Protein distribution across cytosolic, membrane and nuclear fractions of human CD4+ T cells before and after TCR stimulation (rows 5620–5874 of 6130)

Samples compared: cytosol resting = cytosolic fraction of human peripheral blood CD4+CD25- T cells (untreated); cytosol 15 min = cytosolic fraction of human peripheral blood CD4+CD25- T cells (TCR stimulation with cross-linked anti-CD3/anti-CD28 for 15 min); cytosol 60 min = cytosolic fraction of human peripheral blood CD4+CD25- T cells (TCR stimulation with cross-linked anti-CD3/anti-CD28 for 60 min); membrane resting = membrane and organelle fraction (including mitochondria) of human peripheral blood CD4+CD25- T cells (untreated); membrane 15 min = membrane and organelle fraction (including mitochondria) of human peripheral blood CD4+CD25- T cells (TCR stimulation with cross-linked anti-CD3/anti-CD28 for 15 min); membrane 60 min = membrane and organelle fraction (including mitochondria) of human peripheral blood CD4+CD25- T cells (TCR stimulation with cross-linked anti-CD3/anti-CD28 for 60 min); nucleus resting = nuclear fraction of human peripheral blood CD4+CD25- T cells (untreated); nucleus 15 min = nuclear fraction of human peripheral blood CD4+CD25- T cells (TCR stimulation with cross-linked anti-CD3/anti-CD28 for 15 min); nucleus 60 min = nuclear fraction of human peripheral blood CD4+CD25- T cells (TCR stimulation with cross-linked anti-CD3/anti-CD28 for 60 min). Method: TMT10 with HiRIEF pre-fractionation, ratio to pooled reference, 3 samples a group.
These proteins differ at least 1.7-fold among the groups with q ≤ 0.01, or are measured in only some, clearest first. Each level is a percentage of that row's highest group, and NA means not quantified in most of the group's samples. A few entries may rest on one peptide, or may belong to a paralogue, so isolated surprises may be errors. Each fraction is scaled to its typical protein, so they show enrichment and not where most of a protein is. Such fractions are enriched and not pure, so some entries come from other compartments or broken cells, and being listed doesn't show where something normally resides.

gene_name,accession,protein_name,cytosol resting,cytosol 15 min,cytosol 60 min,membrane resting,membrane 15 min,membrane 60 min,nucleus resting,nucleus 15 min,nucleus 60 min
TRAPPC14,Q8WVR3,Trafficking protein particle complex subunit 14,92,100,99,61,61,60,51,49,61
RALBP1,Q15311,RalA-binding protein 1,76,74,78,100,94,97,53,55,56
KDM5C,P41229,Lysine-specific demethylase 5C,94,90,100,73,76,77,47,52,58
DLG1,Q12959,Disks large homolog 1,36,28,29,54,43,47,93,81,100
RNMT,O43148,mRNA cap guanine-N(7) methyltransferase,57,55,52,92,91,100,82,77,88
ISG15,ENSP00000368699.4,ISG15 ubiquitin-like modifier,98,98,100,56,55,51,51,50,58
SERPINF1,P36955,Pigment epithelium-derived factor,37,34,34,35,38,31,73,49,100
TRIM3,O75382,Tripartite motif-containing protein 3,89,99,97,48,47,48,72,67,100
QPCTL,Q9NXS2,Glutaminyl-peptide cyclotransferase-like protein,46,47,49,87,87,100,76,72,79
DPY19L3,ENSP00000466086.1,dpy-19 like 3 (C. elegans),32,27,32,92,100,90,66,51,79
STX12,Q86Y82,Syntaxin-12,42,39,47,90,81,100,56,63,51
C9orf78,Q9NZ63,Splicing factor C9orf78,100,100,99,65,64,67,62,55,61
TGS1,Q96RS0,Trimethylguanosine synthase,92,92,100,59,55,54,57,48,72
ARAP3,Q8WWN8,"Arf-GAP with Rho-GAP domain, ANK repeat and PH domain-containing protein 3",94,100,94,27,40,33,45,42,51
NEDD9,Q14511,Enhancer of filamentation 1,99,92,100,69,67,69,46,51,57
RAB9A,P51151,Ras-related protein Rab-9A,51,51,50,94,83,100,43,48,50
DDHD1,ENSP00000327104.5,DDHD domain containing 1,94,100,98,96,91,89,46,43,67
SMG5,Q9UPR3,Nonsense-mediated mRNA decay factor SMG5,98,100,97,74,75,81,55,55,64
ZMYND8,Q9ULU4,MYND-type zinc finger-containing chromatin reader ZMYND8,54,29,36,48,42,48,100,98,93
DOCK7,Q96N67,Dedicator of cytokinesis protein 7,48,46,43,38,46,44,76,66,100
DIP2A,Q14689,Disco-interacting protein 2 homolog A,99,100,94,57,55,53,52,55,66
PIP4P1,Q86T03,"Type 1 phosphatidylinositol 4,5-bisphosphate 4-phosphatase",54,46,45,100,96,100,69,72,80
RUBCN,ENSP00000409618.1,RUN and cysteine rich domain containing beclin 1 interacting protein,51,48,51,45,49,47,85,83,100
ATAD3B,ENSP00000311766.7,"ATPase family, AAA domain containing 3B",46,46,40,66,65,70,89,85,100
RPL23A,P62750,Large ribosomal subunit protein uL23,100,100,97,60,62,55,78,60,77
SNX12,Q9UMY4,Sorting nexin-12,97,95,100,51,50,48,55,42,68
SSB,P05455,Lupus La protein,81,81,81,94,94,100,61,62,56
TELO2,Q9Y4R8,Telomere length regulation protein TEL2 homolog,100,86,100,50,51,54,59,46,63
C6orf89,Q6UWU4,Bombesin receptor-activated protein C6orf89,46,49,46,93,80,100,59,53,64
DENND4A,Q7Z401,C-myc promoter-binding protein,87,94,100,88,74,71,51,53,48
UTRN,ENSP00000396276.2,utrophin,58,58,66,100,94,97,57,50,45
RIT1,Q92963,GTP-binding protein Rit1,68,75,76,89,87,100,41,48,50
EXOSC5,Q9NQT4,Exosome complex component RRP46,49,50,48,67,65,67,100,81,96
COG1,Q8WTW3,Conserved oligomeric Golgi complex subunit 1,98,95,100,85,90,85,53,48,55
PCBP2,Q15366,Poly(rC)-binding protein 2,76,89,100,44,36,39,51,49,47
TRAV3,A0A0B4J244,T cell receptor alpha variable 3,42,36,41,91,91,100,51,45,59
ZNF395,Q9H8N7,Zinc finger protein 395,55,64,69,46,43,41,99,100,84
CUL4B,Q13620,Cullin-4B,97,100,96,57,60,59,74,65,82
NLE1,Q9NVX2,Notchless protein homolog 1,88,83,100,37,44,37,55,43,47
SH2D3C,Q8N5H7,SH2 domain-containing protein 3C,95,96,100,82,76,77,56,61,62
SH2D2A,Q9NP31,SH2 domain-containing protein 2A,100,91,97,43,46,39,55,50,58
SKP1,P63208,S-phase kinase-associated protein 1,96,100,96,56,56,55,86,80,89
WDR7,Q9Y4E6,WD repeat-containing protein 7,96,100,95,79,71,81,48,43,48
FAR1,Q8WVX9,Fatty acyl-CoA reductase 1,46,40,37,87,97,100,64,68,68
LYZ,P61626,Lysozyme C,30,24,38,34,25,28,50,45,100
HSPBAP1,Q96EW2,HSPB1-associated protein 1,100,100,100,69,71,69,41,44,37
RBL2,Q08999,Retinoblastoma-like protein 2,56,60,62,89,89,93,98,96,100
LARP4B,Q92615,La-related protein 4B,91,94,100,56,60,62,52,62,54
HAUS5,O94927,HAUS augmin-like complex subunit 5,90,94,100,48,49,47,44,51,48
SNRK,Q9NRH2,SNF-related serine/threonine-protein kinase,91,89,100,59,61,57,43,43,56
RPRD1B,Q9NQG5,Regulation of nuclear pre-mRNA domain-containing protein 1B,51,53,52,67,65,70,93,86,100
TUBB2A,Q13885,Tubulin beta-2A chain,100,86,89,29,31,30,61,24,78
MICAL3,Q7RTP6,[F-actin]-monooxygenase MICAL3,100,95,86,62,59,65,55,52,70
DHX15,O43143,ATP-dependent RNA helicase DHX15,58,52,53,46,49,48,90,76,100
WDR73,Q6P4I2,Integrator complex assembly factor WDR73,90,97,100,54,47,57,52,54,68
HDGFL2,Q7Z4V5,Hepatoma-derived growth factor-related protein 2,50,52,51,100,96,94,49,58,84
SRPK2,P78362,SRSF protein kinase 2,98,76,100,37,40,35,75,49,95
TMEM135,Q86UB9,Transmembrane protein 135,49,43,48,83,100,99,59,46,35
KTI12,Q96EK9,Protein KTI12 homolog,100,97,94,38,41,37,51,45,60
TRAF6,Q9Y4K3,TNF receptor-associated factor 6,87,100,92,43,45,39,43,49,75
PRIM1,P49642,DNA primase small subunit,91,100,92,62,67,63,45,45,62
SLFN11,Q7Z7L1,Schlafen family member 11,94,91,88,93,92,100,59,55,50
TMA7,Q9Y2S6,Translation machinery-associated protein 7,88,100,88,69,61,71,47,43,39
SLAMF6,Q96DU3,SLAM family member 6,50,51,51,86,87,100,61,61,49
SLC39A11,ENSP00000463467.1,solute carrier family 39 member 11,28,31,31,84,88,100,44,39,32
HERPUD1,Q15011,Homocysteine-responsive endoplasmic reticulum-resident ubiquitin-like domain member 1 protein,33,38,34,85,86,100,37,46,46
CD7,P09564,T-cell antigen CD7,47,48,46,80,95,100,74,69,70
FN1,P02751,Fibronectin,59,56,45,43,44,37,100,71,95
ARHGEF12,ENSP00000432984.1,Rho guanine nucleotide exchange factor 12,100,99,82,51,56,54,35,30,55
GPR18,Q14330,N-arachidonyl glycine receptor,59,54,60,97,99,100,51,50,40
TLE5,Q08117,TLE family member 5,95,100,95,52,53,56,49,40,82
GRWD1,Q9BQ67,Glutamate-rich WD repeat-containing protein 1,100,99,98,54,55,48,92,79,90
ZNF316,A6NFI3,Zinc finger protein 316,47,43,46,67,72,76,100,82,100
STXBP2,Q15833,Syntaxin-binding protein 2,100,99,99,75,76,77,60,56,64
YIF1B,Q5BJH7,Protein YIF1B,75,69,68,100,89,100,61,50,43
ALDH2,P05091,"Aldehyde dehydrogenase, mitochondrial",38,41,32,89,100,92,51,59,81
GPKOW,Q92917,G-patch domain and KOW motifs-containing protein,50,50,51,69,72,72,87,79,100
ZFAND3,Q9H8U3,AN1-type zinc finger protein 3,89,100,97,66,68,72,43,51,46
LTV1,Q96GA3,Protein LTV1 homolog,100,91,98,41,40,35,58,46,46
TUBGCP6,Q96RT7,Gamma-tubulin complex component 6,61,61,58,41,43,41,58,62,100
COQ6,Q9Y2Z9,"Ubiquinone biosynthesis monooxygenase COQ6, mitochondrial",47,45,43,88,82,100,56,54,50
MEF2D,Q14814,Myocyte-specific enhancer factor 2D,42,42,38,96,100,98,82,68,85
TDP2,O95551,Tyrosyl-DNA phosphodiesterase 2,100,99,96,51,53,52,67,57,81
PREPL,Q4J6C6,Prolyl endopeptidase-like,96,100,96,92,95,95,55,46,59
COG6,Q9Y2V7,Conserved oligomeric Golgi complex subunit 6,92,97,100,69,69,69,53,51,63
PIP4K2A,P48426,Phosphatidylinositol 5-phosphate 4-kinase type-2 alpha,95,100,98,61,61,60,60,56,64
PGS1,Q32NB8,"CDP-diacylglycerol--glycerol-3-phosphate 3-phosphatidyltransferase, mitochondrial",41,44,42,96,89,100,63,46,48
GOLPH3,Q9H4A6,Golgi phosphoprotein 3,79,77,81,93,85,100,40,43,49
LIAT1,Q6ZQX7,Protein LIAT1,100,95,86,53,59,54,57,48,56
SURF2,Q15527,Surfeit locus protein 2,100,89,95,72,74,77,41,37,55
SIRT6,Q8N6T7,NAD-dependent protein deacylase sirtuin-6,50,47,43,55,56,65,72,92,100
RPL6,Q02878,Large ribosomal subunit protein eL6,100,96,99,61,61,64,61,54,61
GNA11,P29992,Guanine nucleotide-binding protein subunit alpha-11,53,51,48,93,89,100,60,47,48
CPN1,P15169,Carboxypeptidase N catalytic chain,53,46,43,40,44,37,79,76,100
PRKACB,P22694,cAMP-dependent protein kinase catalytic subunit beta,100,72,73,69,67,68,40,53,37
ELL,P55199,RNA polymerase II elongation factor ELL,57,46,46,46,46,45,87,84,100
HLA-DRB1,P01911,"HLA class II histocompatibility antigen, DRB1 beta chain",44,36,41,90,93,100,55,58,28
UBAP1,Q9NZ09,Ubiquitin-associated protein 1,94,100,91,42,40,38,33,30,37
CNOT11,Q9UKZ1,CCR4-NOT transcription complex subunit 11,95,93,100,77,80,82,53,47,57
LIN7C,Q9NUP9,Protein lin-7 homolog C,58,57,52,100,94,94,63,69,73
CNBP,P62633,CCHC-type zinc finger nucleic acid binding protein,100,91,94,45,48,43,51,43,54
ZHX3,Q9H4I2,Zinc fingers and homeoboxes protein 3,52,60,69,74,69,77,87,80,100
ICOS,Q9Y6W8,Inducible T-cell costimulator,26,26,32,90,89,100,35,45,29
FAM98C,Q17RN3,Protein FAM98C,94,100,92,47,44,47,59,47,75
DNAJB2,P25686,DnaJ homolog subfamily B member 2,90,88,100,87,79,80,39,55,38
CWC27,Q6UX04,Spliceosome-associated protein CWC27 homolog,50,49,52,72,75,73,84,74,100
DHCR24,ENSP00000440191.2,24-dehydrocholesterol reductase,28,31,29,90,88,100,41,39,30
BAHD1,Q8TBE0,Bromo adjacent homology domain-containing 1 protein,63,57,53,81,86,77,95,88,100
EXOC6B,Q9Y2D4,Exocyst complex component 6B,93,100,91,60,65,63,48,46,49
RPS26,P62854,Small ribosomal subunit protein eS26,99,95,100,55,50,52,40,39,44
CST7,O76096,Cystatin-F,76,74,69,56,56,55,53,45,100
SESN1,Q9Y6P5,Sestrin-1,99,100,93,50,52,47,78,71,89
PDCL,Q13371,Phosducin-like protein,91,100,97,35,31,30,30,36,38
ASF1A,Q9Y294,Histone chaperone ASF1A,96,99,100,58,55,51,65,67,76
SMCR8,Q8TEV9,Guanine nucleotide exchange protein SMCR8,99,100,99,71,66,67,53,52,65
ZNHIT3,Q15649,Zinc finger HIT domain-containing protein 3,93,100,99,56,56,46,46,64,62
ZC3H7A,Q8IWR0,Zinc finger CCCH domain-containing protein 7A,99,93,100,81,86,90,59,56,60
ZNF281,Q9Y2X9,Zinc finger protein 281,56,50,45,65,63,66,87,78,100
POLB,P06746,DNA polymerase beta,56,54,55,71,67,70,100,95,100
HUS1,O60921,Checkpoint protein HUS1,97,100,94,67,75,72,54,59,62
TAOK3,Q9H2K8,Serine/threonine-protein kinase TAO3,99,100,99,79,77,77,55,60,65
JAM3,Q9BX67,Junctional adhesion molecule C,49,47,42,100,95,98,61,65,50
ACBD5,Q5T8D3,Acyl-CoA-binding domain-containing protein 5,41,45,35,97,93,100,58,62,71
PRTN3,ENSP00000475174.1,proteinase 3,74,80,76,92,92,100,49,31,81
USP10,Q14694,Ubiquitin carboxyl-terminal hydrolase 10,100,93,97,62,64,70,58,55,62
BLOC1S1,P78537,Biogenesis of lysosome-related organelles complex 1 subunit 1,93,100,98,79,74,78,54,57,70
RCE1,ENSP00000435409.1,Ras converting CAAX endopeptidase 1,47,50,42,96,90,100,42,38,44
PXK,ENSP00000417903.1,PX domain containing serine/threonine kinase like,95,90,100,42,42,39,57,54,68
ALG9,Q9H6U8,"Alpha-1,2-mannosyltransferase ALG9",30,36,35,90,94,100,42,47,44
JAML,Q86YT9,Junctional adhesion molecule-like,49,46,47,100,87,98,76,74,97
CLN5,ENSP00000490937.1,"ceroid-lipofuscinosis, neuronal 5",97,100,91,76,67,86,46,39,61
PRR5,P85299,Proline-rich protein 5,98,100,99,51,55,51,46,47,67
ARR3,P36575,Arrestin-C,81,90,100,63,55,54,29,47,19
MROH8,ENSP00000413544.1,maestro heat like repeat family member 8,49,50,46,79,85,83,90,76,100
VMA22,Q96NT0,Vacuolar ATPase assembly protein VMA22,54,49,40,97,98,100,60,54,73
CRYZ,Q08257,Quinone oxidoreductase,95,100,92,89,86,87,52,49,58
CCR7,ENSP00000462631.1,C-C motif chemokine receptor 7,50,45,44,95,85,100,44,47,56
HCFC1,P51610,Host cell factor 1,44,46,41,61,75,81,77,99,100
DENND1B,Q6P3S1,DENN domain-containing protein 1B,75,71,70,81,100,95,50,51,51
DVL2,O14641,Segment polarity protein dishevelled homolog DVL-2,93,87,100,64,64,67,56,52,57
TIMP1,ENSP00000366216.1,TIMP metallopeptidase inhibitor 1,58,54,45,100,95,89,41,45,45
BORCS5,ENSP00000443023.1,BLOC-1 related complex subunit 5,74,73,75,94,91,100,47,54,62
PFKFB3,ENSP00000432356.1,"6-phosphofructo-2-kinase/fructose-2,6-biphosphatase 3",96,100,100,62,60,64,55,47,64
ORM1,P02763,Alpha-1-acid glycoprotein 1,53,64,60,100,99,95,49,52,46
PAPOLG,Q9BWT3,Poly(A) polymerase gamma,50,50,53,77,73,83,85,87,100
CTSA,P10619,Lysosomal protective protein,99,99,100,81,68,84,47,46,55
RYBP,Q8N488,RING1 and YY1-binding protein,46,48,50,73,77,75,100,85,98
SH3GL1,Q99961,Endophilin-A2,56,59,56,93,92,100,47,45,56
PPT1,P50897,Palmitoyl-protein thioesterase 1,98,100,99,77,70,81,47,49,55
TTF2,Q9UNY4,Transcription termination factor 2,100,89,87,61,55,60,80,79,97
PLCH2,O75038,"1-phosphatidylinositol 4,5-bisphosphate phosphodiesterase eta-2",97,92,87,38,49,38,100,69,97
EHD3,Q9NZN3,EH domain-containing protein 3,88,100,96,39,40,38,41,42,43
GNE,ENSP00000437765.2,glucosamine (UDP-N-acetyl)-2-epimerase/N-acetylmannosamine kinase,97,100,89,44,47,42,45,44,73
PUM1,Q14671,Pumilio homolog 1,99,99,100,75,73,80,60,57,59
GRK6,P43250,G protein-coupled receptor kinase 6,61,66,62,53,53,57,83,79,100
PCBD2,ENSP00000426161.1,pterin-4 alpha-carbinolamine dehydratase 2,47,47,49,88,90,86,100,83,89
MPST,P25325,3-mercaptopyruvate sulfurtransferase,80,80,79,100,100,100,55,56,66
ABHD6,Q9BV23,Monoacylglycerol lipase ABHD6,38,44,39,100,85,95,42,48,73
DCLRE1C,ENSP00000367502.1,DNA cross-link repair 1C,62,58,67,100,92,97,52,51,42
GGH,Q92820,Gamma-glutamyl hydrolase,93,100,94,57,54,55,53,51,60
SETDB1,Q15047,Histone-lysine N-methyltransferase SETDB1,65,66,66,58,59,62,89,78,100
SRP19,ENSP00000482018.1,signal recognition particle 19kDa,62,66,66,100,87,87,50,54,43
HMGCS1,Q01581,"Hydroxymethylglutaryl-CoA synthase, cytoplasmic",100,93,99,37,35,30,30,31,90
ADAM8,P78325,Disintegrin and metalloproteinase domain-containing protein 8,60,39,47,97,92,100,78,62,73
GABARAP,ENSP00000458476.1,GABA type A receptor-associated protein,100,99,92,67,68,69,54,55,56
BCL3,ENSP00000393731.1,B-cell CLL/lymphoma 3,63,50,52,36,44,40,80,76,100
DHX36,Q9H2U1,ATP-dependent DNA/RNA helicase DHX36,85,85,86,49,52,50,100,86,97
GSTT1,P30711,Glutathione S-transferase theta-1,100,100,91,45,43,34,43,42,51
RHBDD1,Q8TEB9,Rhomboid-related protein 4,37,32,39,62,56,55,48,41,100
RELL1,ENSP00000424031.1,RELT like 1,25,28,28,84,91,100,45,46,30
EEF1A2,Q05639,Elongation factor 1-alpha 2,100,90,100,33,38,28,48,40,60
PRF1,P14222,Perforin-1,57,56,58,93,85,100,45,48,50
SBNO1,A3KN83,Protein strawberry notch homolog 1,94,100,94,71,69,71,51,54,61
VPS13D,Q5THJ4,Intermembrane lipid transfer protein VPS13D,88,87,90,100,98,97,54,57,56
AQP3,Q92482,Aquaporin-3,34,26,26,51,63,57,91,81,100
NFATC1,O95644,"Nuclear factor of activated T-cells, cytoplasmic 1",74,60,46,29,33,37,39,53,100
ZNF787,Q6DD87,Zinc finger protein 787,47,44,47,57,53,58,86,80,100
EXOSC6,Q5RKV6,Exosome complex component MTR3,50,50,51,82,77,82,93,88,100
AAMDC,Q9H7C9,Mth938 domain-containing protein,87,87,100,40,43,38,45,46,55
PRPF18,Q99633,Pre-mRNA-splicing factor 18,52,48,48,60,57,61,84,78,100
CYTIP,O60759,Cytohesin-interacting protein,81,76,76,100,95,87,53,59,55
KPNA4,O00629,Importin subunit alpha-3,55,54,55,43,43,44,71,62,100
GCSAM,Q8N6F7,Germinal center-associated signaling and motility protein,42,50,38,100,92,99,56,57,78
SSSCA1,ENSP00000435432.1,Sjogren syndrome/scleroderma autoantigen 1,87,97,100,76,73,63,44,57,69
FBXL3,Q9UKT7,F-box/LRR-repeat protein 3,89,97,100,50,51,54,34,39,42
ITGAV,P06756,Integrin alpha-V,39,39,41,100,87,99,64,50,67
ARRB2,P32121,Beta-arrestin-2,87,90,86,61,61,57,84,82,100
CC2D1A,Q6P1N0,Coiled-coil and C2 domain-containing protein 1A,100,96,96,70,60,65,50,47,63
TLR1,Q15399,Toll-like receptor 1,44,45,43,94,97,100,61,63,57
PELO,Q9BRX2,Protein pelota homolog,100,95,93,54,50,53,64,59,82
APOL3,O95236,Apolipoprotein L3,61,65,66,96,93,100,60,54,61
PRKAG2,Q9UGJ0,5'-AMP-activated protein kinase subunit gamma-2,94,99,100,62,65,62,55,62,74
FAM3A,P98173,Protein FAM3A,47,44,41,50,48,62,94,58,100
TP53I11,ENSP00000432926.1,tumor protein p53 inducible protein 11,64,61,65,100,100,95,64,48,43
UGDH,O60701,UDP-glucose 6-dehydrogenase,97,100,100,69,75,71,47,48,54
RNF13,O43567,E3 ubiquitin-protein ligase RNF13,74,75,76,91,93,100,48,54,46
PSD4,Q8NDX1,PH and SEC7 domain-containing protein 4,85,95,100,48,45,42,56,59,69
XRN1,Q8IZH2,5'-3' exoribonuclease 1,96,100,97,57,57,58,68,62,76
SAP30BP,Q9UHR5,SAP30-binding protein,56,58,57,90,89,100,79,77,78
POU2F1,ENSP00000415993.1,POU class 2 homeobox 1,50,48,48,95,100,97,91,86,97
NR1H2,ENSP00000472526.1,nuclear receptor subfamily 1 group H member 2,46,41,51,100,96,92,79,71,79
CEP250,Q9BV73,Centrosome-associated protein CEP250,89,82,90,42,44,40,69,100,70
HMGB3,ENSP00000410354.1,high mobility group box 3,100,90,94,90,98,92,65,53,67
STX3,ENSP00000431386.1,syntaxin 3,51,32,51,85,85,100,68,63,77
SMG7,Q92540,Nonsense-mediated mRNA decay factor SMG7,92,96,97,93,92,100,57,62,62
POLR3H,ENSP00000395674.1,polymerase (RNA) III subunit H,99,100,86,38,34,31,32,29,55
CYBA,P13498,Cytochrome b-245 light chain,33,30,33,81,70,100,38,35,25
SHARPIN,Q9H0F6,Sharpin,95,100,93,50,39,40,44,51,45
HPS4,Q9NQG7,BLOC-3 complex member HPS4,95,100,99,72,63,70,47,47,52
LRCH4,ENSP00000419674.1,leucine rich repeats and calponin homology domain containing 4,45,43,40,43,43,48,69,77,100
PUS3,ENSP00000432272.1,pseudouridylate synthase 3,90,90,100,77,87,81,56,54,52
BCL2L11,O43521,Bcl-2-like protein 11,44,40,44,85,88,100,80,80,90
GABARAPL2,P60520,Gamma-aminobutyric acid receptor-associated protein-like 2,100,92,93,55,65,54,53,39,57
RING1,Q06587,E3 ubiquitin-protein ligase RING1,53,47,49,51,51,56,90,81,100
CFL2,Q9Y281,Cofilin-2,100,91,92,53,47,45,61,58,89
RNF167,Q9H6Y7,E3 ubiquitin-protein ligase RNF167,53,56,59,97,92,100,56,55,57
IFIT2,P09913,Interferon-induced protein with tetratricopeptide repeats 2,98,94,100,46,46,43,86,64,78
KXD1,ENSP00000471127.1,KxDL motif containing 1,71,76,71,89,88,100,54,56,48
NME7,Q9Y5B8,Nucleoside diphosphate kinase homolog 7,77,79,80,54,53,48,76,70,100
RAD50,Q92878,DNA repair protein RAD50,57,53,55,80,80,84,87,96,100
PIGX,Q8TBF5,"GPI alpha-1,4-mannosyltransferase I, stabilizing subunit",32,34,37,89,90,100,64,73,69
AFM,P43652,Afamin,59,51,51,58,58,49,96,73,100
CWF19L1,Q69YN2,CWF19-like protein 1,100,94,92,87,83,86,56,55,56
TMEM263,Q8WUH6,Transmembrane protein 263,30,39,35,100,73,84,67,76,51
CARD17,ENSP00000364859.1,caspase recruitment domain family member 17,100,91,92,37,35,35,41,35,57
TUBGCP5,Q96RT8,Gamma-tubulin complex component 5,71,64,62,51,52,52,93,79,100
BTN2A1,Q7KYR7,Butyrophilin subfamily 2 member A1,38,40,38,93,100,99,57,60,76
XRCC5,P13010,X-ray repair cross-complementing protein 5,56,57,57,73,74,77,93,77,100
HRAS,P01112,GTPase HRas,39,40,40,88,86,98,92,77,100
PIK3C2B,ENSP00000400561.2,phosphatidylinositol-4-phosphate 3-kinase catalytic subunit type 2 beta,95,97,100,70,73,77,49,49,62
GSDMA,Q96QA5,Gasdermin-A,98,97,100,43,40,39,54,45,67
SLC41A3,Q96GZ6,Solute carrier family 41 member 3,37,30,40,86,79,100,64,43,53
ETNK1,ENSP00000446292.1,ethanolamine kinase 1,77,73,76,100,90,98,71,59,57
C12orf66,ENSP00000445481.1,chromosome 12 open reading frame 66,58,64,62,48,46,46,76,71,100
PDLIM1,O00151,PDZ and LIM domain protein 1,100,98,94,40,42,35,38,46,52
XRCC6,P12956,X-ray repair cross-complementing protein 6,57,56,56,71,72,76,86,76,100
ENTR1,Q96C92,Endosome-associated-trafficking regulator 1,60,63,64,85,81,100,52,59,64
NEDD1,Q8NHV4,Protein NEDD1,54,51,52,54,55,59,78,88,100
PPP2R2D,Q66LE6,Serine/threonine-protein phosphatase 2A 55 kDa regulatory subunit B delta isoform,100,95,93,43,44,45,64,47,55
RPS6KB2,Q9UBS0,Ribosomal protein S6 kinase beta-2,86,90,100,62,64,65,57,51,72
ABHD15,Q6UXT9,Protein ABHD15,24,26,24,89,88,100,56,50,47
SMAD3,P84022,Mothers against decapentaplegic homolog 3,97,100,99,49,51,52,63,64,82
WWP2,O00308,NEDD4-like E3 ubiquitin-protein ligase WWP2,65,62,59,57,57,62,89,79,100
ADO,Q96SZ5,2-aminoethanethiol dioxygenase,99,98,100,62,62,60,53,54,72
RAE1,P78406,mRNA export factor RAE1,54,54,57,48,46,46,100,90,92
IDUA,P35475,Alpha-L-iduronidase,100,92,98,82,82,83,56,59,63
PIGW,Q7Z7B1,Glucosaminyl-phosphatidylinositol-acyltransferase PIGW,62,69,63,89,79,100,37,43,49
RAD54L2,Q9Y4B4,Helicase ARIP4,57,58,60,97,97,100,77,72,80
NRBF2,Q96F24,Nuclear receptor-binding factor 2,91,93,100,78,75,78,54,57,69
CSNK2A1,ENSP00000383086.3,casein kinase 2 alpha 1,73,73,74,58,54,56,72,76,100
ENSP00000488802.1,ENSP00000488802.1,,51,53,49,100,88,99,87,96,83
SFXN4,Q6P4A7,Sideroflexin-4,38,36,32,88,73,93,100,54,65
RASSF1,Q9NS23,Ras association domain-containing protein 1,100,95,97,79,74,78,50,53,46
OXR1,Q8N573,Oxidation resistance protein 1,84,79,100,44,40,37,41,30,43
PCBP2,ENSP00000447670.1,poly(rC) binding protein 2,46,59,62,46,39,45,100,84,81